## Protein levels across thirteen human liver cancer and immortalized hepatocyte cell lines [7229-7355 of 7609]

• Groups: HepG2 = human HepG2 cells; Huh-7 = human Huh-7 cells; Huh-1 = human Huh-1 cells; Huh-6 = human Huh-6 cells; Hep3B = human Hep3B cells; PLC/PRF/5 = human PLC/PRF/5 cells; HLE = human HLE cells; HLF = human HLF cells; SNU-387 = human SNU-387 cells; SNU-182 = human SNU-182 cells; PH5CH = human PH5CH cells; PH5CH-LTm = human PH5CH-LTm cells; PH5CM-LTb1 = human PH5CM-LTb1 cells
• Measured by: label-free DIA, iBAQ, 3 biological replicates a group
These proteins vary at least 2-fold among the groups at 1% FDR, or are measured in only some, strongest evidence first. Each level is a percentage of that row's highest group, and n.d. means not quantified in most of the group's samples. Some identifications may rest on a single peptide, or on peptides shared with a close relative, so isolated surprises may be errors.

Gene,HepG2,Huh-7,Huh-1,Huh-6,Hep3B,PLC/PRF/5,HLE,HLF,SNU-387,SNU-182,PH5CH,PH5CH-LTm,PH5CM-LTb1
ZBTB21,37,43,63,55,56,41,50,53,70,42,86,100,80
EXOC7,69,67,91,61,74,81,53,58,75,100,67,43,44
DYM,43,55,45,55,34,59,59,80,100,76,44,23,22
NXT1,61,40,57,68,76,44,75,46,27,48,100,77,85
AGTR1,n.d.,30,41,n.d.,100,83,n.d.,n.d.,n.d.,n.d.,n.d.,n.d.,n.d.
PLEKHG1,n.d.,100,n.d.,30,83,n.d.,n.d.,n.d.,n.d.,64,n.d.,n.d.,n.d.
CDC26,46,64,56,62,62,100,31,42,72,66,77,60,32
GLE1,52,38,65,77,43,53,56,100,78,60,85,57,54
RPL30,79,60,100,95,70,90,84,91,44,90,79,100,82
FRA10AC1,70,21,73,83,62,56,82,86,48,100,76,22,24
FLOT2,53,83,65,63,72,45,32,38,100,38,50,42,46
IRF3,53,40,61,52,100,66,50,60,61,55,54,55,51
DCUN1D3,100,62,30,69,84,39,38,52,61,31,48,40,59
METAP1D,100,n.d.,42,20,28,n.d.,n.d.,46,n.d.,n.d.,n.d.,n.d.,n.d.
TSR2,34,59,47,65,35,45,69,85,44,68,100,43,63
RPP25L,100,48,66,80,80,90,65,67,71,56,60,70,78
CUL9,n.d.,n.d.,n.d.,n.d.,21,n.d.,n.d.,n.d.,100,n.d.,n.d.,n.d.,n.d.
HDAC3,50,55,66,51,62,23,62,64,77,91,83,97,100
SLC25A11,77,69,100,64,58,57,41,56,48,53,61,59,57
RBM15B,59,57,100,66,81,61,76,55,36,84,82,52,42
MCRS1,57,49,49,61,63,36,51,61,27,23,74,100,93
SULF1,n.d.,n.d.,n.d.,n.d.,n.d.,n.d.,20,23,85,100,60,n.d.,n.d.
STX6,49,39,42,34,53,75,39,50,58,100,81,87,97
NEDD8,79,80,64,38,73,53,92,64,68,99,75,70,100
RPS7,91,81,100,83,56,89,69,82,43,90,62,67,66
DDX39B,100,70,67,62,79,70,55,65,45,66,56,51,51
COMMD2,66,76,43,54,95,100,83,98,88,81,74,57,51
FASTKD2,100,31,61,59,39,42,35,46,47,62,50,40,42
SORCS3,68,n.d.,88,55,25,94,100,79,20,n.d.,43,37,34
DNASE1L1,n.d.,n.d.,n.d.,n.d.,n.d.,100,28,22,n.d.,n.d.,n.d.,n.d.,n.d.
BLOC1S5,49,46,47,31,100,59,76,43,83,48,77,83,58
DNM3,47,97,52,41,100,78,43,25,57,48,56,44,37
CHCHD1,100,51,75,72,42,84,64,58,57,79,62,50,53
RBM38,44,62,84,59,68,54,100,56,n.d.,79,76,83,100
TMEM30A,41,67,47,45,64,60,71,46,100,59,47,61,62
MTRES1,43,100,77,39,83,n.d.,n.d.,43,80,49,28,n.d.,n.d.
STAG2,35,21,49,34,81,25,32,32,22,63,100,61,88
SH2B1,65,61,27,41,78,35,72,63,87,n.d.,54,91,100
TDP1,62,53,42,65,31,100,36,40,34,69,61,63,64
GGNBP2,46,48,100,82,39,77,29,37,n.d.,n.d.,22,n.d.,n.d.
NCR3LG1,100,n.d.,n.d.,54,n.d.,29,n.d.,n.d.,n.d.,n.d.,n.d.,n.d.,n.d.
CHD8,57,85,63,30,91,53,100,81,27,45,79,34,38
SPOP,23,n.d.,33,n.d.,32,n.d.,40,37,53,n.d.,n.d.,100,53
MED31,34,47,63,52,33,41,55,62,48,31,71,100,81
MIS18BP1,100,n.d.,95,34,n.d.,50,n.d.,20,n.d.,n.d.,42,26,24
STN1,70,30,29,85,46,33,69,100,61,n.d.,n.d.,n.d.,n.d.
GPATCH8,100,64,52,59,78,59,49,64,68,53,87,77,88
MRPS21,100,53,75,68,43,67,71,50,73,92,73,64,75
C4orf36,100,41,31,44,51,57,56,78,49,78,40,n.d.,n.d.
PHF14,57,31,45,47,63,59,24,31,24,100,42,41,34
LAMTOR4,34,45,49,47,33,57,55,53,100,41,51,74,83
AEBP2,20,56,31,63,81,61,100,89,n.d.,n.d.,69,79,82
LIX1L,34,34,63,n.d.,28,21,48,57,83,58,60,100,80
HAUS3,54,100,50,49,91,43,85,80,64,55,79,66,58
FGFRL1,74,84,39,n.d.,71,n.d.,33,n.d.,n.d.,100,31,n.d.,n.d.
SELENON,32,46,24,94,30,55,46,37,98,100,31,n.d.,n.d.
PAFAH1B2,76,59,65,41,62,79,72,66,53,100,39,40,46
CSNK1G1,51,25,49,97,32,100,38,49,26,35,44,53,30
TRIP12,67,42,64,51,85,51,45,84,68,57,100,86,73
SIAH2,75,36,38,95,43,27,35,33,63,39,34,100,62
RAB29,38,43,54,41,43,100,33,48,n.d.,27,47,25,45
MT-ATP6,100,48,84,47,45,47,43,46,83,51,50,40,43
GBP7,21,n.d.,n.d.,n.d.,n.d.,n.d.,n.d.,n.d.,100,n.d.,65,n.d.,n.d.
MAN2B2,69,96,28,72,61,98,51,64,70,100,41,51,32
PPIP5K1,51,n.d.,66,25,28,50,34,61,67,38,73,76,100
CDC37L1,59,100,26,51,68,46,42,40,79,81,56,42,62
NUP153,48,52,57,40,100,37,67,57,68,39,88,86,76
MED30,52,76,45,88,66,45,86,59,24,38,80,65,100
CUL4A,65,64,50,98,100,93,39,54,90,54,58,82,86
SLC30A1,100,56,57,97,34,79,60,75,57,62,54,93,47
PDCL,52,48,67,62,78,100,57,53,66,59,84,93,73
PDCD2,59,70,100,47,54,55,67,99,48,54,65,46,39
CCNYL1,74,29,39,34,39,34,70,100,75,70,34,44,54
HARS2,28,72,79,54,72,100,72,83,39,90,64,31,33
STAMBPL1,74,n.d.,n.d.,100,28,n.d.,48,75,37,52,43,63,48
POU6F1,39,31,n.d.,51,38,48,100,83,97,44,81,86,88
MTFR2,35,81,35,63,37,72,30,45,24,44,65,95,100
ABCA1,100,99,74,77,38,n.d.,n.d.,39,n.d.,n.d.,n.d.,n.d.,n.d.
SOCS6,26,n.d.,n.d.,42,n.d.,33,100,95,n.d.,40,n.d.,n.d.,n.d.
XPO4,88,66,62,62,69,88,84,92,89,50,73,100,98
NDUFS6,100,42,54,41,30,52,34,38,54,42,40,37,38
ANKRD39,59,44,47,42,33,51,100,62,61,88,95,94,85
SLC35C1,55,39,72,40,95,100,n.d.,n.d.,90,50,n.d.,n.d.,n.d.
VIRMA,70,66,100,71,62,94,56,71,42,59,65,80,48
PRG4,29,36,n.d.,n.d.,53,n.d.,46,n.d.,100,39,44,62,38
SCNM1,36,44,100,55,100,39,36,74,n.d.,n.d.,65,30,72
MYCBP2,57,100,38,62,53,65,59,43,96,65,82,90,66
FAM174A,63,n.d.,n.d.,n.d.,32,64,n.d.,n.d.,77,100,n.d.,n.d.,n.d.
SH3BP2,42,n.d.,n.d.,n.d.,n.d.,n.d.,n.d.,n.d.,100,n.d.,39,27,26
RWDD2B,84,n.d.,96,96,59,63,48,99,n.d.,100,34,n.d.,n.d.
TRIM32,41,45,55,64,47,42,67,55,100,68,64,83,90
LAPTM4B,n.d.,100,n.d.,n.d.,33,n.d.,n.d.,n.d.,n.d.,n.d.,72,61,89
MLLT1,38,37,41,45,100,32,38,60,53,76,46,47,34
AGPAT4,33,50,26,33,39,n.d.,53,45,72,46,56,100,n.d.
LCAT,39,74,n.d.,n.d.,44,n.d.,n.d.,n.d.,n.d.,n.d.,60,100,82
RBM10,53,94,90,70,76,66,100,99,59,47,86,60,58
SCAF8,81,88,57,82,75,79,44,76,42,100,58,53,51
COLEC12,n.d.,38,n.d.,100,n.d.,n.d.,n.d.,n.d.,n.d.,90,28,n.d.,n.d.
CHIC2,n.d.,90,n.d.,n.d.,55,n.d.,41,61,n.d.,n.d.,67,82,100
NSMCE1,89,45,44,58,68,59,100,67,36,32,82,50,89
DIS3L2,100,48,48,71,57,72,49,77,63,92,69,59,64
ELOF1,100,22,54,50,58,64,33,59,n.d.,40,30,n.d.,n.d.
TAF8,51,62,95,59,74,52,86,71,54,46,99,87,100
ATP6V1F,44,96,31,51,68,55,69,45,76,89,100,99,93
PHF20L1,37,n.d.,n.d.,37,53,n.d.,26,n.d.,n.d.,93,60,71,100
ZFR,79,60,72,62,82,50,71,65,69,69,93,100,96
FAM89A,n.d.,89,n.d.,25,92,55,n.d.,45,n.d.,100,96,n.d.,n.d.
GGT5,n.d.,n.d.,n.d.,n.d.,n.d.,n.d.,n.d.,n.d.,n.d.,n.d.,100,24,48
HNRNPH3,52,77,48,67,70,60,83,73,68,74,82,96,100
TENT2,n.d.,n.d.,n.d.,n.d.,n.d.,n.d.,n.d.,31,100,n.d.,n.d.,66,59
TMEM179B,35,58,38,50,49,62,87,50,100,98,58,64,54
RIT1,56,46,100,46,24,60,n.d.,43,n.d.,27,n.d.,n.d.,n.d.
SCAP,100,95,94,91,48,43,44,34,n.d.,100,33,n.d.,n.d.
DDX19B,80,48,38,31,54,25,34,47,46,55,57,74,100
MFAP1,40,42,38,37,100,33,68,38,37,42,54,56,62
TBCA,34,59,40,52,41,39,100,47,67,92,44,55,39
PLEKHF2,60,70,81,72,92,65,53,32,72,65,92,95,100
TXNDC12,63,65,36,52,69,49,68,52,100,84,57,83,76
ARF3,60,59,60,68,48,100,31,61,72,74,50,54,57
CMTM4,99,50,100,88,46,86,56,47,76,79,n.d.,n.d.,28
WDR83,52,59,75,55,76,59,100,84,34,53,60,25,33
HMGB1,83,78,65,50,54,77,72,71,67,100,92,65,68
PKNOX1,51,41,46,77,57,55,54,69,34,82,91,100,81
NSD1,n.d.,48,53,n.d.,n.d.,25,91,92,33,71,100,47,39
PDRG1,31,47,100,51,44,51,72,39,74,55,82,75,72
PRKDC,54,62,60,42,71,57,42,45,33,100,54,71,77
AADAT,100,92,70,30,74,n.d.,n.d.,70,n.d.,n.d.,n.d.,n.d.,n.d.